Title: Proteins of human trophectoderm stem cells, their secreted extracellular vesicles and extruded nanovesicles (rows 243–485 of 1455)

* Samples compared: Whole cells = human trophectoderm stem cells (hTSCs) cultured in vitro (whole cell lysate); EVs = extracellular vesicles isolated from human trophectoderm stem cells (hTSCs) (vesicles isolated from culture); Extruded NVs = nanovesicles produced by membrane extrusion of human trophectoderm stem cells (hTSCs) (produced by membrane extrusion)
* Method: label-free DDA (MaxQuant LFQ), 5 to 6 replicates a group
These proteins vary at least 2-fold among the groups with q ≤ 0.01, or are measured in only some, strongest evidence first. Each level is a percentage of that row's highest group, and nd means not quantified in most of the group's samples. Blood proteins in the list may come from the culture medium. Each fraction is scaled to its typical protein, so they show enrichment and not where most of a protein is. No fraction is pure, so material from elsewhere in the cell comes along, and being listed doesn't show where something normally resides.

Glycine--tRNA ligase (GARS1): Whole cells = 78, EVs = 100, Extruded NVs = 17; Dihydropyrimidinase-related protein 2 (DPYSL2): Whole cells = 100, EVs = 78, Extruded NVs = 13; High mobility group protein B1 (HMGB1): Whole cells = 100, EVs = 7, Extruded NVs = 53; EH domain-containing protein 1 (EHD1): Whole cells = 19, EVs = 100, Extruded NVs = 12; Parkinson disease protein 7 (PARK7): Whole cells = 100, EVs = 56, Extruded NVs = 8; Cadherin-13 (CDH13): Whole cells = 6, EVs = 100, Extruded NVs = 13; Aspartate aminotransferase, mitochondrial (GOT2): Whole cells = 45, EVs = 15, Extruded NVs = 100; Leucine-rich PPR motif-containing protein, mitochondrial (LRPPRC): Whole cells = 63, EVs = 12, Extruded NVs = 100; Translocation protein SEC63 homolog (SEC63): Whole cells = 26, EVs = 4, Extruded NVs = 100; Tropomyosin alpha-3 chain (TPM3): Whole cells = 100, EVs = 29, Extruded NVs = 7; Chloride intracellular channel protein 4 (CLIC4): Whole cells = 21, EVs = 100, Extruded NVs = 7; Mitochondrial import receptor subunit TOM70 (TOMM70): Whole cells = 26, EVs = 9, Extruded NVs = 100.
N-acetylglucosamine-6-sulfatase (GNS): Whole cells = 100, EVs = 12, Extruded NVs = 23; Cell division control protein 42 homolog (CDC42): Whole cells = 7, EVs = 100, Extruded NVs = 6; Heterogeneous nuclear ribonucleoproteins A2/B1 (HNRNPA2B1): Whole cells = 100, EVs = 8, Extruded NVs = 37; NADH dehydrogenase [ubiquinone] 1 alpha subcomplex subunit 8 (NDUFA8): Whole cells = 32, EVs = 9, Extruded NVs = 100; ADP-ribosylation factor 4 (ARF4): Whole cells = 38, EVs = 100, Extruded NVs = 8; Nidogen-2 (NID2): Whole cells = 14, EVs = 100, Extruded NVs = 8; T-complex protein 1 subunit gamma (CCT3): Whole cells = 100, EVs = 88, Extruded NVs = 11; Mitochondrial adenyl nucleotide antiporter SLC25A24 (SLC25A24): Whole cells = 31, EVs = 13, Extruded NVs = 100; CD109 antigen (CD109): Whole cells = 11, EVs = 100, Extruded NVs = 9; Myristoylated alanine-rich C-kinase substrate (MARCKS): Whole cells = 18, EVs = 100, Extruded NVs = 16; Pannexin-1 (PANX1): Whole cells = nd, EVs = 100, Extruded NVs = 13; Ras-related C3 botulinum toxin substrate 1 (RAC1): Whole cells = 20, EVs = 100, Extruded NVs = 10.
T-complex protein 1 subunit theta (CCT8): Whole cells = 100, EVs = 63, Extruded NVs = 6; Saccharopine dehydrogenase-like oxidoreductase (SCCPDH): Whole cells = 24, EVs = 8, Extruded NVs = 100; Protein lifeguard 3 (TMBIM1): Whole cells = 6, EVs = 100, Extruded NVs = nd; Mitochondrial carrier homolog 2 (MTCH2): Whole cells = 29, EVs = 12, Extruded NVs = 100; Axin interactor, dorsalization-associated protein (AIDA): Whole cells = 8, EVs = 100, Extruded NVs = 8; 45 kDa calcium-binding protein (SDF4): Whole cells = 42, EVs = 9, Extruded NVs = 100; Nectin-3 (NECTIN3): Whole cells = nd, EVs = 100, Extruded NVs = 9; Dolichyl-diphosphooligosaccharide--protein glycosyltransferase subunit DAD1 (DAD1): Whole cells = 25, EVs = 8, Extruded NVs = 100; 3-ketoacyl-CoA thiolase, peroxisomal (ACAA1): Whole cells = 45, EVs = 10, Extruded NVs = 100; Inhibitor of nuclear factor kappa-B kinase subunit beta (IKBKB): Whole cells = 15, EVs = 11, Extruded NVs = 100; Lon protease homolog, mitochondrial (LONP1): Whole cells = 56, EVs = 10, Extruded NVs = 100; ATP synthase F(1) complex subunit beta, mitochondrial (ATP5F1B): Whole cells = 55, EVs = 12, Extruded NVs = 100.
Protein Niban 1 (NIBAN1): Whole cells = 8, EVs = 100, Extruded NVs = nd; Calcineurin B homologous protein 1 (CHP1): Whole cells = 12, EVs = 100, Extruded NVs = 29; Radixin (RDX): Whole cells = 20, EVs = 100, Extruded NVs = 11; Histidine--tRNA ligase, cytoplasmic (HARS1): Whole cells = 100, EVs = 78, Extruded NVs = 9; Myosin-9 (MYH9): Whole cells = 43, EVs = 18, Extruded NVs = 100; Calponin-3 (CNN3): Whole cells = 100, EVs = 6, Extruded NVs = 11; Heterogeneous nuclear ribonucleoprotein U (HNRNPU): Whole cells = 100, EVs = 9, Extruded NVs = 58; Eukaryotic initiation factor 4A-I (EIF4A1): Whole cells = 100, EVs = 68, Extruded NVs = 8; Protein transport protein Sec24A (SEC24A): Whole cells = 52, EVs = 11, Extruded NVs = 100; Discoidin, CUB and LCCL domain-containing protein 2 (DCBLD2): Whole cells = 14, EVs = 100, Extruded NVs = 14; Mitochondrial import receptor subunit TOM22 homolog (TOMM22): Whole cells = 31, EVs = 11, Extruded NVs = 100; Aldehyde dehydrogenase, mitochondrial (ALDH2): Whole cells = 57, EVs = 13, Extruded NVs = 100.
Tricarboxylate transport protein, mitochondrial (SLC25A1): Whole cells = 31, EVs = 9, Extruded NVs = 100; Protein Niban 2 (NIBAN2): Whole cells = 24, EVs = 100, Extruded NVs = 18; Electron transfer flavoprotein subunit alpha, mitochondrial (ETFA): Whole cells = 37, EVs = 11, Extruded NVs = 100; T-complex protein 1 subunit zeta (CCT6A): Whole cells = 100, EVs = 77, Extruded NVs = 17; Tissue-type plasminogen activator (PLAT): Whole cells = 5, EVs = 100, Extruded NVs = 78; Myelin protein zero-like protein 1 (MPZL1): Whole cells = nd, EVs = 100, Extruded NVs = 8; Calpain-1 catalytic subunit (CAPN1): Whole cells = 62, EVs = 100, Extruded NVs = 17; Heat shock protein 75 kDa, mitochondrial (TRAP1): Whole cells = 42, EVs = 10, Extruded NVs = 100; Phosphatidylinositol-3-phosphatase SAC1 (SACM1L): Whole cells = 33, EVs = 14, Extruded NVs = 100; D-3-phosphoglycerate dehydrogenase (PHGDH): Whole cells = 100, EVs = 80, Extruded NVs = 15; Caldesmon (CALD1): Whole cells = 100, EVs = 19, Extruded NVs = 14; Aconitate hydratase, mitochondrial (ACO2): Whole cells = 44, EVs = 10, Extruded NVs = 100.
Monocarboxylate transporter 4 (SLC16A3): Whole cells = 8, EVs = 100, Extruded NVs = 11; Nucleosome assembly protein 1-like 1 (NAP1L1): Whole cells = 100, EVs = 56, Extruded NVs = 11; EH domain-containing protein 3 (EHD3): Whole cells = 11, EVs = 100, Extruded NVs = 15; Ubiquilin-1 (UBQLN1): Whole cells = 100, EVs = 28, Extruded NVs = 10; RuvB-like 1 (RUVBL1): Whole cells = 100, EVs = 79, Extruded NVs = 16; ATP synthase F(1) complex subunit gamma, mitochondrial (ATP5F1C): Whole cells = 52, EVs = 15, Extruded NVs = 100; T-complex protein 1 subunit epsilon (CCT5): Whole cells = 100, EVs = 91, Extruded NVs = 6; 1-phosphatidylinositol 4,5-bisphosphate phosphodiesterase beta-3 (PLCB3): Whole cells = 16, EVs = 100, Extruded NVs = 9; Syntenin-1 (SDCBP): Whole cells = 21, EVs = 100, Extruded NVs = 16; Erlin-1 (ERLIN1): Whole cells = 22, EVs = 7, Extruded NVs = 100; Membrane-associated progesterone receptor component 2 (PGRMC2): Whole cells = 25, EVs = 10, Extruded NVs = 100; ADP/ATP translocase 3 (SLC25A6): Whole cells = 38, EVs = 16, Extruded NVs = 100.
PAT complex subunit CCDC47 (CCDC47): Whole cells = 31, EVs = 12, Extruded NVs = 100; ADP-ribosylation factor 1 (ARF1/ARF3): Whole cells = 23, EVs = 100, Extruded NVs = 10; Discoidin domain-containing receptor 2 (DDR2): Whole cells = nd, EVs = 100, Extruded NVs = 6; Calcium-binding protein 39 (CAB39): Whole cells = 11, EVs = 100, Extruded NVs = nd; Golgi apparatus protein 1 (GLG1): Whole cells = 33, EVs = 12, Extruded NVs = 100; ADP/ATP translocase 2 (SLC25A5): Whole cells = 26, EVs = 9, Extruded NVs = 100; Cytochrome c oxidase subunit 2 (MT-CO2): Whole cells = 43, EVs = 16, Extruded NVs = 100; 2,4-dienoyl-CoA reductase [(3E)-enoyl-CoA-producing], mitochondrial (DECR1): Whole cells = 59, EVs = 16, Extruded NVs = 100; 26S proteasome non-ATPase regulatory subunit 7 (PSMD7): Whole cells = 100, EVs = 44, Extruded NVs = 12; Urokinase-type plasminogen activator (PLAU): Whole cells = 11, EVs = 100, Extruded NVs = 14; Elongation factor 1-delta (EEF1D): Whole cells = 100, EVs = 19, Extruded NVs = 26; Neutral cholesterol ester hydrolase 1 (NCEH1): Whole cells = 26, EVs = 14, Extruded NVs = 100.
Y-box-binding protein 3 (YBX3): Whole cells = 88, EVs = 14, Extruded NVs = 100; Cell cycle and apoptosis regulator protein 2 (CCAR2): Whole cells = 100, EVs = nd, Extruded NVs = 8; Nucleobindin-1 (NUCB1): Whole cells = 84, EVs = 10, Extruded NVs = 100; Cytochrome c oxidase subunit 4 isoform 1, mitochondrial (COX4I1): Whole cells = 25, EVs = 8, Extruded NVs = 100; TGF-beta receptor type-2 (TGFBR2): Whole cells = nd, EVs = 100, Extruded NVs = 12; Spliceosome RNA helicase DDX39B (DDX39B): Whole cells = 100, EVs = nd, Extruded NVs = 10; Drebrin (DBN1): Whole cells = 100, EVs = 85, Extruded NVs = 18; Solute carrier family 25 member 3 (SLC25A3): Whole cells = 32, EVs = 15, Extruded NVs = 100; Guanine nucleotide-binding protein G(I)/G(S)/G(T) subunit beta-2 (GNB2): Whole cells = 10, EVs = 100, Extruded NVs = 11; Poliovirus receptor (PVR): Whole cells = 6, EVs = 100, Extruded NVs = 26; Glucose-6-phosphate isomerase (GPI): Whole cells = 100, EVs = 100, Extruded NVs = 6; Peroxiredoxin-6 (PRDX6): Whole cells = 56, EVs = 100, Extruded NVs = 3.
Signal recognition particle receptor subunit beta (SRPRB): Whole cells = 26, EVs = 8, Extruded NVs = 100; Small nuclear ribonucleoprotein Sm D3 (SNRPD3): Whole cells = 100, EVs = 12, Extruded NVs = nd; ER membrane protein complex subunit 2 (EMC2): Whole cells = 30, EVs = 13, Extruded NVs = 100; Citrate synthase, mitochondrial (CS): Whole cells = 46, EVs = 15, Extruded NVs = 100; Plastin-3 (PLS3): Whole cells = 72, EVs = 100, Extruded NVs = 5; Malectin (MLEC): Whole cells = 37, EVs = 15, Extruded NVs = 100; Non-selective voltage-gated ion channel VDAC2 (VDAC2): Whole cells = 36, EVs = 17, Extruded NVs = 100; Ribonuclease inhibitor (RNH1): Whole cells = 100, EVs = 75, Extruded NVs = 18; Heme oxygenase 2 (HMOX2): Whole cells = 28, EVs = 13, Extruded NVs = 100; Microtubule-associated protein 4 (MAP4): Whole cells = 100, EVs = 5, Extruded NVs = 7; Gap junction alpha-1 protein (GJA1): Whole cells = 11, EVs = 100, Extruded NVs = 50; Y-box-binding protein 1 (YBX1): Whole cells = 77, EVs = 18, Extruded NVs = 100.
Glutathione reductase, mitochondrial (GSR): Whole cells = 86, EVs = 100, Extruded NVs = 13; L-lactate dehydrogenase B chain (LDHB): Whole cells = 100, EVs = 88, Extruded NVs = 16; 3-hydroxyacyl-CoA dehydrogenase type-2 (HSD17B10): Whole cells = 75, EVs = 18, Extruded NVs = 100; Heat shock protein beta-1 (HSPB1): Whole cells = 100, EVs = 53, Extruded NVs = 18; 17-beta-hydroxysteroid dehydrogenase type 2 (HSD17B2): Whole cells = 7, EVs = nd, Extruded NVs = 100; Aspartyl/asparaginyl beta-hydroxylase (ASPH): Whole cells = 33, EVs = 18, Extruded NVs = 100; Small ribosomal subunit protein eS19 (RPS19): Whole cells = 90, EVs = 19, Extruded NVs = 100; Acyl-coenzyme A thioesterase 9, mitochondrial (ACOT9): Whole cells = 68, EVs = 14, Extruded NVs = 100; Actin-related protein 2/3 complex subunit 5 (ARPC5): Whole cells = 98, EVs = 100, Extruded NVs = 14; Enoyl-CoA delta isomerase 2 (ECI2): Whole cells = 45, EVs = 13, Extruded NVs = 100; Kinesin-like protein KIF23 (KIF23): Whole cells = 10, EVs = 100, Extruded NVs = nd; Adenylyl cyclase-associated protein 1 (CAP1): Whole cells = 100, EVs = 81, Extruded NVs = 14.
NADH dehydrogenase [ubiquinone] 1 alpha subcomplex subunit 9, mitochondrial (NDUFA9): Whole cells = 34, EVs = 11, Extruded NVs = 100; Stress-70 protein, mitochondrial (HSPA9): Whole cells = 74, EVs = 22, Extruded NVs = 100; Dihydrolipoyllysine-residue succinyltransferase component of 2-oxoglutarate dehydrogenase complex, mitochondrial (DLST): Whole cells = 31, EVs = 9, Extruded NVs = 100; Heterogeneous nuclear ribonucleoprotein K (HNRNPK): Whole cells = 100, EVs = 10, Extruded NVs = 42; Triosephosphate isomerase (TPI1): Whole cells = 89, EVs = 100, Extruded NVs = 3; 182 kDa tankyrase-1-binding protein (TNKS1BP1): Whole cells = 100, EVs = 61, Extruded NVs = 16; Sarcoplasmic/endoplasmic reticulum calcium ATPase 2 (ATP2A2): Whole cells = 39, EVs = 23, Extruded NVs = 100; T-complex protein 1 subunit alpha (TCP1): Whole cells = 100, EVs = 66, Extruded NVs = 18; Metalloreductase STEAP3 (STEAP3): Whole cells = nd, EVs = 100, Extruded NVs = 16; Large ribosomal subunit protein eL22 (RPL22): Whole cells = 41, EVs = 11, Extruded NVs = 100; Cell surface hyaluronidase CEMIP2 (CEMIP2): Whole cells = 12, EVs = 100, Extruded NVs = 13; LIM domain only protein 7 (LMO7): Whole cells = 98, EVs = 12, Extruded NVs = 100.
Solute carrier family 12 member 7 (SLC12A7): Whole cells = 8, EVs = 100, Extruded NVs = 18; Anoctamin-6 (ANO6): Whole cells = 9, EVs = 100, Extruded NVs = 12; Large ribosomal subunit protein uL13 (RPL13A/RPL13AP3): Whole cells = 28, EVs = 13, Extruded NVs = 100; T-complex protein 1 subunit eta (CCT7): Whole cells = 100, EVs = 90, Extruded NVs = 14; Rho-related GTP-binding protein RhoG (RHOG): Whole cells = 17, EVs = 100, Extruded NVs = 21; Very long-chain specific acyl-CoA dehydrogenase, mitochondrial (ACADVL): Whole cells = 53, EVs = 13, Extruded NVs = 100; Cadherin-2 (CDH2): Whole cells = 14, EVs = 100, Extruded NVs = 8; Unconventional myosin-Va (MYO5A): Whole cells = 13, EVs = 23, Extruded NVs = 100; SERPINE1 mRNA-binding protein 1 (SERBP1): Whole cells = 100, EVs = 19, Extruded NVs = nd; Cytoplasmic FMR1-interacting protein 1 (CYFIP1): Whole cells = 23, EVs = 100, Extruded NVs = 37; Transforming protein RhoA (RHOA): Whole cells = 12, EVs = 100, Extruded NVs = nd; Rac GTPase-activating protein 1 (RACGAP1): Whole cells = 11, EVs = 100, Extruded NVs = nd.
Coatomer subunit beta' (COPB2): Whole cells = 46, EVs = 20, Extruded NVs = 100; Membrane-associated progesterone receptor component 1 (PGRMC1): Whole cells = 18, EVs = 12, Extruded NVs = 100; Protein RER1 (RER1): Whole cells = 66, EVs = 15, Extruded NVs = 100; Retinoic acid-induced protein 3 (GPRC5A): Whole cells = 21, EVs = 100, Extruded NVs = 47; PDZ and LIM domain protein 7 (PDLIM7): Whole cells = 100, EVs = 21, Extruded NVs = 90; Sorting nexin-1 (SNX1): Whole cells = 100, EVs = 57, Extruded NVs = 10; Malate dehydrogenase, cytoplasmic (MDH1): Whole cells = 55, EVs = 100, Extruded NVs = 11; Serine/threonine-protein kinase 24 (STK24): Whole cells = 23, EVs = 100, Extruded NVs = nd; Unconventional myosin-XVIIIa (MYO18A): Whole cells = 14, EVs = 16, Extruded NVs = 100; Dynactin subunit 1 (DCTN1): Whole cells = 69, EVs = 100, Extruded NVs = 11; Anthrax toxin receptor 2 (ANTXR2): Whole cells = 21, EVs = 100, Extruded NVs = 28; NADH dehydrogenase [ubiquinone] flavoprotein 1, mitochondrial (NDUFV1): Whole cells = 42, EVs = 18, Extruded NVs = 100.
Cytochrome b5 (CYB5A): Whole cells = 34, EVs = 16, Extruded NVs = 100; Non-selective voltage-gated ion channel VDAC1 (VDAC1): Whole cells = 42, EVs = 20, Extruded NVs = 100; Signal recognition particle receptor subunit alpha (SRPRA): Whole cells = 74, EVs = 13, Extruded NVs = 100; NADH dehydrogenase [ubiquinone] flavoprotein 2, mitochondrial (NDUFV2): Whole cells = 36, EVs = 9, Extruded NVs = 100; CD44 antigen (CD44): Whole cells = 19, EVs = 100, Extruded NVs = 32; Syntaxin-binding protein 1 (STXBP1): Whole cells = 9, EVs = 100, Extruded NVs = 13; Serine hydroxymethyltransferase, mitochondrial (SHMT2): Whole cells = 65, EVs = 18, Extruded NVs = 100; Probable glutathione peroxidase 8 (GPX8): Whole cells = 23, EVs = 10, Extruded NVs = 100; Peptidyl-tRNA hydrolase 2, mitochondrial (PTRH2): Whole cells = 35, EVs = 21, Extruded NVs = 100; Tubulin beta-2A chain (TUBB2A): Whole cells = 36, EVs = 17, Extruded NVs = 100; Elongation factor 1-beta (EEF1B2): Whole cells = 100, EVs = 40, Extruded NVs = 20; Protein NDRG1 (NDRG1): Whole cells = 18, EVs = 100, Extruded NVs = nd.
Enoyl-CoA hydratase, mitochondrial (ECHS1): Whole cells = 68, EVs = 18, Extruded NVs = 100; Zyxin (ZYX): Whole cells = 100, EVs = 32, Extruded NVs = 19; Protein AHNAK2 (AHNAK2): Whole cells = 100, EVs = 17, Extruded NVs = nd; Myeloid-associated differentiation marker (MYADM): Whole cells = 19, EVs = 100, Extruded NVs = 19; Synaptobrevin homolog YKT6 (YKT6): Whole cells = 10, EVs = 100, Extruded NVs = nd; Electron transfer flavoprotein subunit beta (ETFB): Whole cells = 50, EVs = 11, Extruded NVs = 100; Large ribosomal subunit protein uL23 (RPL23A): Whole cells = 56, EVs = 15, Extruded NVs = 100; Protein PRR14L (PRR14L): Whole cells = 33, EVs = 8, Extruded NVs = 100; Cullin-5 (CUL5): Whole cells = 21, EVs = 100, Extruded NVs = 25; MTOR-associated protein MEAK7 (MEAK7): Whole cells = 12, EVs = 100, Extruded NVs = 17; HLA class I histocompatibility antigen, B alpha chain (HLA-B): Whole cells = 12, EVs = 100, Extruded NVs = 16; Protein transport protein Sec61 subunit gamma (SEC61G): Whole cells = 40, EVs = 13, Extruded NVs = 100.
Prostaglandin reductase 1 (PTGR1): Whole cells = 94, EVs = 100, Extruded NVs = 15; Ubiquitin carboxyl-terminal hydrolase isozyme L1 (UCHL1): Whole cells = 100, EVs = 93, Extruded NVs = 13; Programmed cell death 6-interacting protein (PDCD6IP): Whole cells = 61, EVs = 100, Extruded NVs = 12; Far upstream element-binding protein 1 (FUBP1): Whole cells = 100, EVs = nd, Extruded NVs = 14; Non-selective voltage-gated ion channel VDAC3 (VDAC3): Whole cells = 39, EVs = 23, Extruded NVs = 100; Microtubule-associated protein 1A (MAP1A): Whole cells = 100, EVs = 25, Extruded NVs = 80; Phosphoglycerate kinase 1 (PGK1): Whole cells = 100, EVs = 97, Extruded NVs = 10; Early endosome antigen 1 (EEA1): Whole cells = 100, EVs = 22, Extruded NVs = 18; CAP-Gly domain-containing linker protein 1 (CLIP1): Whole cells = 100, EVs = 81, Extruded NVs = 13; Ribosomal protein eS27-like (RPS27L): Whole cells = 49, EVs = 15, Extruded NVs = 100; Peptidyl-prolyl cis-trans isomerase FKBP3 (FKBP3): Whole cells = 100, EVs = 39, Extruded NVs = 12; Heat shock 70 kDa protein 1B (HSPA1B/HSPA1A): Whole cells = 100, EVs = 55, Extruded NVs = 16.
Vesicle-trafficking protein SEC22b (SEC22B): Whole cells = 75, EVs = 19, Extruded NVs = 100; Mitotic checkpoint protein BUB3 (BUB3): Whole cells = 81, EVs = 15, Extruded NVs = 100; Tropomyosin alpha-4 chain (TPM4): Whole cells = 100, EVs = 20, Extruded NVs = 7; Triple functional domain protein (TRIO): Whole cells = 15, EVs = 100, Extruded NVs = 16; Pappalysin-1 (PAPPA): Whole cells = 10, EVs = 100, Extruded NVs = 18; E3 ubiquitin-protein ligase SMURF2 (SMURF2): Whole cells = 14, EVs = 100, Extruded NVs = nd; 3-hydroxyisobutyrate dehydrogenase, mitochondrial (HIBADH): Whole cells = 30, EVs = 9, Extruded NVs = 100; Large ribosomal subunit protein eL19 (RPL19): Whole cells = 64, EVs = 19, Extruded NVs = 100; Ras-related protein Rab-34 (RAB34): Whole cells = 15, EVs = 100, Extruded NVs = 33; Glutathione S-transferase kappa 1 (GSTK1): Whole cells = 42, EVs = 14, Extruded NVs = 100; Transaldolase (TALDO1): Whole cells = 100, EVs = 23, Extruded NVs = nd; Eukaryotic initiation factor 4A-III (EIF4A3): Whole cells = 100, EVs = nd, Extruded NVs = 11.
Kin of IRRE-like protein 1 (KIRREL1): Whole cells = 9, EVs = 100, Extruded NVs = 19; Fatty acid CoA ligase Acsl3 (ACSL3): Whole cells = 34, EVs = 17, Extruded NVs = 100; Erlin-2 (ERLIN2): Whole cells = 34, EVs = 19, Extruded NVs = 100; 26S proteasome non-ATPase regulatory subunit 14 (PSMD14): Whole cells = 100, EVs = 50, Extruded NVs = 15; Dihydropyrimidinase-related protein 3 (DPYSL3): Whole cells = 100, EVs = 70, Extruded NVs = 18; Large ribosomal subunit protein eL13 (RPL13): Whole cells = 94, EVs = 22, Extruded NVs = 100; Mitochondrial 2-oxoglutarate/malate carrier protein (SLC25A11): Whole cells = 36, EVs = 10, Extruded NVs = 100; Sec1 family domain-containing protein 1 (SCFD1): Whole cells = 91, EVs = 21, Extruded NVs = 100; Volume-regulated anion channel subunit LRRC8A (LRRC8A): Whole cells = 16, EVs = 100, Extruded NVs = nd; Translocon-associated protein subunit alpha (SSR1): Whole cells = 31, EVs = 17, Extruded NVs = 100; NADH dehydrogenase [ubiquinone] 1 beta subcomplex subunit 9 (NDUFB9): Whole cells = 47, EVs = 14, Extruded NVs = 100; RuvB-like 2 (RUVBL2): Whole cells = 100, EVs = 78, Extruded NVs = 22.
PDZ and LIM domain protein 1 (PDLIM1): Whole cells = 100, EVs = 29, Extruded NVs = 24; Polypeptide N-acetylgalactosaminyltransferase 2 (GALNT2): Whole cells = 63, EVs = 13, Extruded NVs = 100; Signal peptide peptidase (HM13): Whole cells = 48, EVs = 24, Extruded NVs = 100; Large ribosomal subunit protein eL27 (RPL27): Whole cells = 62, EVs = 19, Extruded NVs = 100; Superkiller complex protein 3 (SKIC3): Whole cells = 26, EVs = 27, Extruded NVs = 100; Unconventional myosin-VI (MYO6): Whole cells = 22, EVs = 100, Extruded NVs = 60; Cathepsin D (CTSD): Whole cells = 100, EVs = 19, Extruded NVs = 41; Adenylate kinase 4, mitochondrial (AK4): Whole cells = 32, EVs = 16, Extruded NVs = 100; Partitioning defective 3 homolog (PARD3): Whole cells = 15, EVs = 100, Extruded NVs = nd; Ras-related protein Rab-5B (RAB5B): Whole cells = 22, EVs = 100, Extruded NVs = 42; Tyrosine-protein kinase receptor UFO (AXL): Whole cells = 21, EVs = 100, Extruded NVs = 33; Protein sel-1 homolog 1 (SEL1L): Whole cells = 33, EVs = 17, Extruded NVs = 100.
Single-stranded DNA-binding protein, mitochondrial (SSBP1): Whole cells = 59, EVs = 23, Extruded NVs = 100; 60 kDa heat shock protein, mitochondrial (HSPD1): Whole cells = 74, EVs = 26, Extruded NVs = 100; Helicase MOV-10 (MOV10): Whole cells = 15, EVs = 17, Extruded NVs = 100; Nucleolin (NCL): Whole cells = 82, EVs = 13, Extruded NVs = 100; Transitional endoplasmic reticulum ATPase (VCP): Whole cells = 100, EVs = 61, Extruded NVs = 20; Elongation factor Tu, mitochondrial (TUFM): Whole cells = 59, EVs = 24, Extruded NVs = 100; Pyruvate kinase PKM (PKM): Whole cells = 90, EVs = 100, Extruded NVs = 14; Thioredoxin reductase 1, cytoplasmic (TXNRD1): Whole cells = 38, EVs = 100, Extruded NVs = 10; Antigen peptide transporter 1 (TAP1): Whole cells = 29, EVs = 18, Extruded NVs = 100; Inactive rhomboid protein 1 (RHBDF1): Whole cells = nd, EVs = 100, Extruded NVs = 11; Gamma-adducin (ADD3): Whole cells = 17, EVs = 100, Extruded NVs = nd; NADH dehydrogenase [ubiquinone] iron-sulfur protein 8, mitochondrial (NDUFS8): Whole cells = 33, EVs = 15, Extruded NVs = 100.
Importin subunit alpha-1 (KPNA2): Whole cells = 100, EVs = 47, Extruded NVs = 25; Tropomyosin alpha-1 chain (TPM1): Whole cells = 100, EVs = 21, Extruded NVs = nd; Heat shock 70 kDa protein 4 (HSPA4): Whole cells = 100, EVs = 72, Extruded NVs = 11.